Title: Arabidopsis thaliana rosette leaf proteome in wild type, spsa1 and pgm1 mutants under control and combined cold/high-light stress

Rosette leaves were harvested from Arabidopsis thaliana Col-0 wild type and two mutants in primary carbon metabolism: pgm1, which lacks plastidic phosphoglucomutase and so cannot make starch, and spsa1, which lacks sucrose-phosphate synthase A1, a major enzyme of sucrose synthesis. Plants grown at 22 °C day/18 °C night under 50 µmol/m²/s light either stayed under those conditions or were moved to 5 °C and 300 µmol/m²/s light for 72 hours. Combined chilling and excess light strains photosynthesis and triggers cold acclimation, including accumulation of protective proteins and compatible solutes.

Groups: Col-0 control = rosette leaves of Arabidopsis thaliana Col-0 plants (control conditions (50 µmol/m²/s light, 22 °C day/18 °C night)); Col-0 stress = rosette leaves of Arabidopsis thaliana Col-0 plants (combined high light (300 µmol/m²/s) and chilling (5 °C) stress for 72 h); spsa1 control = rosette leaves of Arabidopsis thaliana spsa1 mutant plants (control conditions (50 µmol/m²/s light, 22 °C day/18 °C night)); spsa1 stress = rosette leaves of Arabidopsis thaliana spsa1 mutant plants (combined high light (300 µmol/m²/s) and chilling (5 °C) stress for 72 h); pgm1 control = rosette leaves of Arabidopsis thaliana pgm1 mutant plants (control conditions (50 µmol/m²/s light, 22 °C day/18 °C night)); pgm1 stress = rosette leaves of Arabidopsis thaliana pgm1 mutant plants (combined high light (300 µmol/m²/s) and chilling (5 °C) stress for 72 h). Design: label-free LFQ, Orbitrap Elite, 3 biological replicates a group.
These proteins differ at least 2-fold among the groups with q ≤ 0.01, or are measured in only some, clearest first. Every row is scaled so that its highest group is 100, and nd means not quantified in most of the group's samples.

- BG2 – Glucan endo-1,3-beta-glucosidase, acidic isoform — Col-0 control = 4, Col-0 stress = 100, spsa1 control = 8, spsa1 stress = 10, pgm1 control = 3, pgm1 stress = 1
- At1g75040 – Pathogenesis-related protein 5 — Col-0 control = 3, Col-0 stress = 100, spsa1 control = 5, spsa1 stress = 14, pgm1 control = 3, pgm1 stress = 5
- RD29A – Low-temperature-induced 78 kDa protein — Col-0 control = 8, Col-0 stress = 97, spsa1 control = 4, spsa1 stress = 78, pgm1 control = 9, pgm1 stress = 100
- AT1G16850.1 – unknown protein — Col-0 control = 9, Col-0 stress = 61, spsa1 control = nd, spsa1 stress = 100, pgm1 control = 6, pgm1 stress = 81
- At2g14610 – Pathogenesis-related protein 1 — Col-0 control = nd, Col-0 stress = 100, spsa1 control = nd, spsa1 stress = 1, pgm1 control = nd, pgm1 stress = nd
- HSP70-2/HSP70-18 – Heat shock 70 kDa protein 2 — Col-0 control = 8, Col-0 stress = 100, spsa1 control = 27, spsa1 stress = 31, pgm1 control = 6, pgm1 stress = 8
- BGAL1 – Beta-galactosidase 1 — Col-0 control = 6, Col-0 stress = 5, spsa1 control = 3, spsa1 stress = nd, pgm1 control = 100, pgm1 stress = 32
- BXL1 – Beta-D-xylosidase 1 — Col-0 control = 17, Col-0 stress = 20, spsa1 control = 11, spsa1 stress = 10, pgm1 control = 100, pgm1 stress = 59
- CRT3 – Calreticulin-3 — Col-0 control = 23, Col-0 stress = 100, spsa1 control = 34, spsa1 stress = 27, pgm1 control = 17, pgm1 stress = 9
- FLOT1 – Flotillin-like protein 1 — Col-0 control = 13, Col-0 stress = 100, spsa1 control = 32, spsa1 stress = 23, pgm1 control = 13, pgm1 stress = 8
- PBP1 – PYK10-binding protein 1 — Col-0 control = 31, Col-0 stress = 66, spsa1 control = 10, spsa1 stress = 49, pgm1 control = 100, pgm1 stress = 99
- MCCA – Methylcrotonoyl-CoA carboxylase subunit alpha, mitochondrial — Col-0 control = 17, Col-0 stress = 14, spsa1 control = nd, spsa1 stress = nd, pgm1 control = 100, pgm1 stress = 57
- RPS20 – Small ribosomal subunit protein bS20c — Col-0 control = 14, Col-0 stress = 100, spsa1 control = 18, spsa1 stress = 39, pgm1 control = 94, pgm1 stress = 63
- CCaP1 – Cytosolic calcium-binding protein 1 — Col-0 control = 13, Col-0 stress = 33, spsa1 control = 16, spsa1 stress = 20, pgm1 control = 87, pgm1 stress = 100
- IPS1/IPS3 – Inositol-3-phosphate synthase isozyme 1 — Col-0 control = 27, Col-0 stress = 61, spsa1 control = 30, spsa1 stress = 100, pgm1 control = 16, pgm1 stress = 68
- IVD – Isovaleryl-CoA dehydrogenase, mitochondrial — Col-0 control = 21, Col-0 stress = 31, spsa1 control = 19, spsa1 stress = 20, pgm1 control = 100, pgm1 stress = 77
- RPL4A – Large ribosomal subunit protein uL4z — Col-0 control = 15, Col-0 stress = 100, spsa1 control = 18, spsa1 stress = 39, pgm1 control = 64, pgm1 stress = 66
- AMY3 – Alpha-amylase 3, chloroplastic — Col-0 control = 73, Col-0 stress = 99, spsa1 control = 84, spsa1 stress = 100, pgm1 control = nd, pgm1 stress = 14
- MAM1 – Methylthioalkylmalate synthase 1, chloroplastic — Col-0 control = 47, Col-0 stress = 57, spsa1 control = 23, spsa1 stress = 82, pgm1 control = 52, pgm1 stress = 100
- RHM1 – Trifunctional UDP-glucose 4,6-dehydratase/UDP-4-keto-6-deoxy-D-glucose 3,5-epimerase/UDP-4-keto-L-rhamnose-reductase RHM1 — Col-0 control = 19, Col-0 stress = 81, spsa1 control = 20, spsa1 stress = 73, pgm1 control = 23, pgm1 stress = 100
- ERD10 – Dehydrin ERD10 — Col-0 control = 26, Col-0 stress = 100, spsa1 control = 23, spsa1 stress = 66, pgm1 control = 34, pgm1 stress = 61
- COR15A – Protein COLD-REGULATED 15A, chloroplastic — Col-0 control = 25, Col-0 stress = 53, spsa1 control = 16, spsa1 stress = 100, pgm1 control = 31, pgm1 stress = 69
- RPL13B – Large ribosomal subunit protein eL13z — Col-0 control = nd, Col-0 stress = 100, spsa1 control = nd, spsa1 stress = 18, pgm1 control = 68, pgm1 stress = 60
- FER1 – Ferritin-1, chloroplastic — Col-0 control = 26, Col-0 stress = 100, spsa1 control = 20, spsa1 stress = 77, pgm1 control = 28, pgm1 stress = 98
- OMT1 – Flavone 3'-O-methyltransferase 1 — Col-0 control = 88, Col-0 stress = 98, spsa1 control = 62, spsa1 stress = 100, pgm1 control = 22, pgm1 stress = 41
- PDIL1-2 – Protein disulfide isomerase-like 1-2 — Col-0 control = 24, Col-0 stress = 100, spsa1 control = 38, spsa1 stress = 39, pgm1 control = 27, pgm1 stress = 28
- CCaP2 – Cytosolic calcium-binding protein 2 — Col-0 control = 16, Col-0 stress = 44, spsa1 control = 18, spsa1 stress = 23, pgm1 control = 84, pgm1 stress = 100
- RBG4 – Glycine-rich RNA-binding protein 4, mitochondrial — Col-0 control = nd, Col-0 stress = 83, spsa1 control = nd, spsa1 stress = 100, pgm1 control = 23, pgm1 stress = 84
- P5CSB – Delta-1-pyrroline-5-carboxylate synthase B — Col-0 control = nd, Col-0 stress = 100, spsa1 control = nd, spsa1 stress = 94, pgm1 control = 24, pgm1 stress = 86
- GSTF6/GSTF7 – Glutathione S-transferase F6 — Col-0 control = 14, Col-0 stress = 100, spsa1 control = 26, spsa1 stress = 42, pgm1 control = 29, pgm1 stress = 24
- LLP – Lectin-like protein — Col-0 control = 45, Col-0 stress = 100, spsa1 control = 56, spsa1 stress = 32, pgm1 control = 27, pgm1 stress = 24
- BCAT4 – Methionine aminotransferase BCAT4 — Col-0 control = 30, Col-0 stress = 59, spsa1 control = 22, spsa1 stress = 96, pgm1 control = 28, pgm1 stress = 100
- SBT3.13 – Subtilisin-like protease SBT3.13 — Col-0 control = 45, Col-0 stress = 22, spsa1 control = 100, spsa1 stress = 68, pgm1 control = 29, pgm1 stress = nd
- NUDT7 – Nudix hydrolase 7 — Col-0 control = 35, Col-0 stress = 100, spsa1 control = 50, spsa1 stress = 37, pgm1 control = 27, pgm1 stress = 27
- EIF4B3 – Eukaryotic translation initiation factor 4B3 — Col-0 control = 25, Col-0 stress = 100, spsa1 control = 31, spsa1 stress = 88, pgm1 control = 35, pgm1 stress = 80
- PKP1 – Plastidial pyruvate kinase 1, chloroplastic — Col-0 control = 54, Col-0 stress = 32, spsa1 control = 47, spsa1 stress = 48, pgm1 control = 100, pgm1 stress = 66
- AT2G10940 – Bifunctional inhibitor/lipid-transfer protein/seed storage 2S albumin superfamily protein — Col-0 control = 100, Col-0 stress = 48, spsa1 control = 58, spsa1 stress = 31, pgm1 control = 38, pgm1 stress = 33
- HSP70-9 – Heat shock 70 kDa protein 9, mitochondrial — Col-0 control = 42, Col-0 stress = 96, spsa1 control = 52, spsa1 stress = 100, pgm1 control = 52, pgm1 stress = 87
- XYLA – Xylose isomerase — Col-0 control = 41, Col-0 stress = 30, spsa1 control = 45, spsa1 stress = 35, pgm1 control = 100, pgm1 stress = 64
- PAL2 – Phenylalanine ammonia-lyase 2 — Col-0 control = 24, Col-0 stress = 100, spsa1 control = nd, spsa1 stress = 81, pgm1 control = nd, pgm1 stress = 87
- RPS8A – Small ribosomal subunit protein eS8z — Col-0 control = 29, Col-0 stress = 100, spsa1 control = 35, spsa1 stress = 37, pgm1 control = 83, pgm1 stress = 73
- RBG7 – Glycine-rich RNA-binding protein 7 — Col-0 control = 39, Col-0 stress = 100, spsa1 control = 43, spsa1 stress = 95, pgm1 control = 52, pgm1 stress = 94
- At3g49470 – Nascent polypeptide-associated complex subunit alpha-like protein 2 — Col-0 control = 31, Col-0 stress = 100, spsa1 control = 48, spsa1 stress = 52, pgm1 control = 74, pgm1 stress = 82
- ANN4 – Annexin D4 — Col-0 control = 31, Col-0 stress = 22, spsa1 control = nd, spsa1 stress = 28, pgm1 control = 100, pgm1 stress = 100
- At4g10480 – Nascent polypeptide-associated complex subunit alpha-like protein 4 — Col-0 control = 19, Col-0 stress = 100, spsa1 control = 31, spsa1 stress = 79, pgm1 control = 62, pgm1 stress = 96
- PDIL1-1 – Protein disulfide isomerase-like 1-1 — Col-0 control = 44, Col-0 stress = 100, spsa1 control = 53, spsa1 stress = 54, pgm1 control = 44, pgm1 stress = 41
- KAT5 – 3-ketoacyl-CoA thiolase 5, peroxisomal — Col-0 control = 34, Col-0 stress = 68, spsa1 control = 37, spsa1 stress = 75, pgm1 control = 48, pgm1 stress = 100
- PDIL1-3 – Protein disulfide isomerase-like 1-3 — Col-0 control = 32, Col-0 stress = 100, spsa1 control = 44, spsa1 stress = 45, pgm1 control = 34, pgm1 stress = 42
- NIT1 – Nitrilase 1 — Col-0 control = 44, Col-0 stress = 45, spsa1 control = 38, spsa1 stress = 40, pgm1 control = 100, pgm1 stress = 77
- FBA5 – Fructose-bisphosphate aldolase 5, cytosolic — Col-0 control = 100, Col-0 stress = 70, spsa1 control = 100, spsa1 stress = 87, pgm1 control = 46, pgm1 stress = 50
- GSL-OH – Probable 2-oxoacid dependent dioxygenase — Col-0 control = 44, Col-0 stress = 94, spsa1 control = 31, spsa1 stress = 67, pgm1 control = 69, pgm1 stress = 100
- PGDH2 – D-3-phosphoglycerate dehydrogenase 2, chloroplastic — Col-0 control = 27, Col-0 stress = 90, spsa1 control = 55, spsa1 stress = 100, pgm1 control = nd, pgm1 stress = 45
- BFRUCT4 – Acid beta-fructofuranosidase 4, vacuolar — Col-0 control = 50, Col-0 stress = 40, spsa1 control = 45, spsa1 stress = 40, pgm1 control = 100, pgm1 stress = 76
- At4g18440 – L-Aspartase-like family protein — Col-0 control = 58, Col-0 stress = 35, spsa1 control = 47, spsa1 stress = 62, pgm1 control = 100, pgm1 stress = 79
- PAP8 – Probable plastid-lipid-associated protein 8, chloroplastic — Col-0 control = 100, Col-0 stress = 43, spsa1 control = 81, spsa1 stress = 60, pgm1 control = 81, pgm1 stress = 53
- RPL27C/RPL27B – Large ribosomal subunit protein eL27x — Col-0 control = nd, Col-0 stress = 100, spsa1 control = 27, spsa1 stress = 27, pgm1 control = 60, pgm1 stress = 59
- AT3G19010 – 2-oxoglutarate (2OG) and Fe(II)-dependent oxygenase superfamily protein — Col-0 control = 39, Col-0 stress = 100, spsa1 control = 43, spsa1 stress = 41, pgm1 control = 37, pgm1 stress = 43
- HSP90-7 – Endoplasmin homolog — Col-0 control = 44, Col-0 stress = 100, spsa1 control = 59, spsa1 stress = 46, pgm1 control = 51, pgm1 stress = 41
- ML3 – MD-2-related lipid-recognition protein 3 — Col-0 control = 62, Col-0 stress = 40, spsa1 control = 45, spsa1 stress = 85, pgm1 control = 100, pgm1 stress = 99
- At5g18400 – Anamorsin homolog — Col-0 control = 34, Col-0 stress = 91, spsa1 control = 28, spsa1 stress = 76, pgm1 control = 46, pgm1 stress = 100
- RPL26A – Large ribosomal subunit protein uL24z — Col-0 control = nd, Col-0 stress = 100, spsa1 control = 24, spsa1 stress = 24, pgm1 control = 38, pgm1 stress = 34
- SVR3 – Putative elongation factor TypA-like SVR3, chloroplastic — Col-0 control = 34, Col-0 stress = 74, spsa1 control = 34, spsa1 stress = 65, pgm1 control = 43, pgm1 stress = 100
- GPX6 – Probable phospholipid hydroperoxide glutathione peroxidase 6, mitochondrial — Col-0 control = 53, Col-0 stress = 100, spsa1 control = 44, spsa1 stress = 73, pgm1 control = 54, pgm1 stress = 79
- COR15B – Protein COLD-REGULATED 15B, chloroplastic — Col-0 control = 45, Col-0 stress = 81, spsa1 control = 44, spsa1 stress = 93, pgm1 control = 58, pgm1 stress = 100
- CIP1 – COP1-interactive protein 1 — Col-0 control = nd, Col-0 stress = 100, spsa1 control = nd, spsa1 stress = 26, pgm1 control = 26, pgm1 stress = 35
- FAMT – Farnesoic acid carboxyl-O-methyltransferase — Col-0 control = 68, Col-0 stress = 100, spsa1 control = 76, spsa1 stress = 83, pgm1 control = 41, pgm1 stress = 39
- BIP1 – Heat shock 70 kDa protein BIP1 — Col-0 control = 44, Col-0 stress = 100, spsa1 control = 58, spsa1 stress = 58, pgm1 control = 53, pgm1 stress = 48
- LTP6 – Non-specific lipid-transfer protein 6 — Col-0 control = nd, Col-0 stress = 66, spsa1 control = 95, spsa1 stress = 100, pgm1 control = 35, pgm1 stress = nd
- ALDH2C4 – Aldehyde dehydrogenase family 2 member C4 — Col-0 control = 42, Col-0 stress = 100, spsa1 control = 49, spsa1 stress = 65, pgm1 control = 46, pgm1 stress = 64
- GLL23 – Inactive GDSL esterase/lipase-like protein 23 — Col-0 control = 33, Col-0 stress = 56, spsa1 control = nd, spsa1 stress = 41, pgm1 control = 100, pgm1 stress = 59
- PAP2 – Probable plastid-lipid-associated protein 2, chloroplastic — Col-0 control = 46, Col-0 stress = 96, spsa1 control = 39, spsa1 stress = 83, pgm1 control = 61, pgm1 stress = 100
- PKP2 – Plastidial pyruvate kinase 2 — Col-0 control = 55, Col-0 stress = 45, spsa1 control = 51, spsa1 stress = 62, pgm1 control = 93, pgm1 stress = 100
- TSA1 – TSK-associating protein 1 — Col-0 control = 38, Col-0 stress = 100, spsa1 control = 39, spsa1 stress = 57, pgm1 control = 33, pgm1 stress = 32
- CP29A – 29 kDa ribonucleoprotein, chloroplastic — Col-0 control = 47, Col-0 stress = 89, spsa1 control = 42, spsa1 stress = 76, pgm1 control = 51, pgm1 stress = 100
- ECT2 – YTH domain-containing protein ECT2 — Col-0 control = 42, Col-0 stress = 92, spsa1 control = 40, spsa1 stress = 89, pgm1 control = 57, pgm1 stress = 100
- GAPCP1/GAPCP2 – Glyceraldehyde-3-phosphate dehydrogenase GAPCP1, chloroplastic — Col-0 control = 30, Col-0 stress = 49, spsa1 control = 58, spsa1 stress = 67, pgm1 control = 63, pgm1 stress = 100
- PATL1 – Patellin-1 — Col-0 control = 100, Col-0 stress = 52, spsa1 control = 77, spsa1 stress = 61, pgm1 control = 69, pgm1 stress = 49
- AT1G12230 – Aldolase superfamily protein — Col-0 control = 59, Col-0 stress = 33, spsa1 control = 53, spsa1 stress = 49, pgm1 control = 100, pgm1 stress = 97
- LTA2 – Dihydrolipoyllysine-residue acetyltransferase component 4 of pyruvate dehydrogenase complex, chloroplastic — Col-0 control = 78, Col-0 stress = 46, spsa1 control = 80, spsa1 stress = 67, pgm1 control = 100, pgm1 stress = 78
- accD – Acetyl-coenzyme A carboxylase carboxyl transferase subunit beta, chloroplastic — Col-0 control = 84, Col-0 stress = 41, spsa1 control = nd, spsa1 stress = 53, pgm1 control = 100, pgm1 stress = 56
- At2g23120 – Late embryogenesis abundant protein, group 6 — Col-0 control = 59, Col-0 stress = 85, spsa1 control = 50, spsa1 stress = 100, pgm1 control = 52, pgm1 stress = 87
- RPL13AA/RPL13AC – Large ribosomal subunit protein uL13z — Col-0 control = 33, Col-0 stress = 100, spsa1 control = 38, spsa1 stress = 34, pgm1 control = 55, pgm1 stress = 52
- GSTF2/GSTF3 – Glutathione S-transferase F2 — Col-0 control = 45, Col-0 stress = 100, spsa1 control = 47, spsa1 stress = 39, pgm1 control = 65, pgm1 stress = 49
- RPL6 – Large ribosomal subunit protein uL6c — Col-0 control = 100, Col-0 stress = 45, spsa1 control = 94, spsa1 stress = 55, pgm1 control = 52, pgm1 stress = 44
- GDH2 – Glutamate dehydrogenase 2 — Col-0 control = nd, Col-0 stress = 39, spsa1 control = nd, spsa1 stress = 34, pgm1 control = 99, pgm1 stress = 100
- CSD2 – Superoxide dismutase [Cu-Zn] 2, chloroplastic — Col-0 control = 51, Col-0 stress = 37, spsa1 control = 44, spsa1 stress = 33, pgm1 control = 61, pgm1 stress = 100
- SBP2 – Selenium-binding protein 2 — Col-0 control = 41, Col-0 stress = 37, spsa1 control = 39, spsa1 stress = 58, pgm1 control = 76, pgm1 stress = 100
- SGT1A – Protein SGT1 homolog A — Col-0 control = 50, Col-0 stress = 100, spsa1 control = 67, spsa1 stress = 46, pgm1 control = 53, pgm1 stress = 43
- PORB – Protochlorophyllide reductase B, chloroplastic — Col-0 control = 100, Col-0 stress = 37, spsa1 control = 94, spsa1 stress = 83, pgm1 control = 75, pgm1 stress = 56
- PER47 – Peroxidase 47 — Col-0 control = 76, Col-0 stress = 38, spsa1 control = nd, spsa1 stress = 63, pgm1 control = 99, pgm1 stress = 100
- MES10 – Methylesterase 10 — Col-0 control = 83, Col-0 stress = 45, spsa1 control = 59, spsa1 stress = 66, pgm1 control = 100, pgm1 stress = 84
- GWD3 – Phosphoglucan, water dikinase, chloroplastic — Col-0 control = 78, Col-0 stress = 100, spsa1 control = 83, spsa1 stress = 85, pgm1 control = 43, pgm1 stress = 61
- At2g31390/At1g06030/At1g06020 – Probable fructokinase-1 — Col-0 control = 44, Col-0 stress = 100, spsa1 control = 44, spsa1 stress = 67, pgm1 control = 63, pgm1 stress = 78
- ASN2 – Asparagine synthetase [glutamine-hydrolyzing] 2 — Col-0 control = 100, Col-0 stress = 62, spsa1 control = 60, spsa1 stress = 68, pgm1 control = 47, pgm1 stress = 53
- At1g78820 – EP1-like glycoprotein 1 — Col-0 control = 95, Col-0 stress = 60, spsa1 control = 100, spsa1 stress = 77, pgm1 control = 45, pgm1 stress = 45
- At5g64430 – Octicosapeptide/Phox/Bem1p family protein — Col-0 control = 64, Col-0 stress = 100, spsa1 control = 43, spsa1 stress = 76, pgm1 control = 56, pgm1 stress = 59
- PPDK – Pyruvate, phosphate dikinase 1, chloroplastic — Col-0 control = 48, Col-0 stress = 97, spsa1 control = 48, spsa1 stress = 59, pgm1 control = 100, pgm1 stress = 97
- APK1 – Adenylyl-sulfate kinase 1, chloroplastic — Col-0 control = 72, Col-0 stress = 86, spsa1 control = 48, spsa1 stress = 88, pgm1 control = 72, pgm1 stress = 100
- GLT1 – Glutamate synthase 1 [NADH], chloroplastic — Col-0 control = 95, Col-0 stress = 95, spsa1 control = 91, spsa1 stress = 100, pgm1 control = 48, pgm1 stress = 67
- At5g40450 – unknown protein — Col-0 control = 49, Col-0 stress = 100, spsa1 control = 61, spsa1 stress = 47, pgm1 control = 90, pgm1 stress = 72
- SBT4.1 – Subtilisin-like protease SBT4.1 — Col-0 control = 100, Col-0 stress = 54, spsa1 control = 62, spsa1 stress = 73, pgm1 control = 59, pgm1 stress = 47
- PDX13 – Pyridoxal 5'-phosphate synthase subunit PDX1.3 — Col-0 control = 40, Col-0 stress = 100, spsa1 control = 53, spsa1 stress = 75, pgm1 control = 48, pgm1 stress = 90
- SSU2 – 3-isopropylmalate dehydratase small subunit 2 — Col-0 control = 59, Col-0 stress = 85, spsa1 control = 47, spsa1 stress = 96, pgm1 control = 56, pgm1 stress = 100
- AGAL1 – Alpha-galactosidase 1 — Col-0 control = 82, Col-0 stress = 100, spsa1 control = 76, spsa1 stress = 67, pgm1 control = 62, pgm1 stress = 49
- REC2 – Protein REDUCED CHLOROPLAST COVERAGE 2 — Col-0 control = 46, Col-0 stress = 96, spsa1 control = 62, spsa1 stress = 54, pgm1 control = 83, pgm1 stress = 100
- RBP47A – Polyadenylate-binding protein RBP47A — Col-0 control = 47, Col-0 stress = 100, spsa1 control = 55, spsa1 stress = 98, pgm1 control = 58, pgm1 stress = 90
- RPS2B/RPS2A/RPS2D – Small ribosomal subunit protein uS5y/uS5u/uS5v — Col-0 control = 49, Col-0 stress = 100, spsa1 control = 54, spsa1 stress = 43, pgm1 control = 55, pgm1 stress = 62
- At3g56290 – unknown protein — Col-0 control = 49, Col-0 stress = 93, spsa1 control = 46, spsa1 stress = 88, pgm1 control = 51, pgm1 stress = 100

Classic cold-responsive proteins such as RD29A, COR15A, ERD10 and the proline-synthesis enzyme P5CSB are highest in the stressed groups of all three genotypes. In stressed wild type, pathogenesis-related proteins also rise, and PR1 is far higher there than in any other group. Unstressed pgm1 leaves show high isovaleryl-CoA dehydrogenase and methylcrotonoyl-CoA carboxylase, enzymes of branched-chain amino acid breakdown that are typical of the night-time carbon starvation of starchless plants.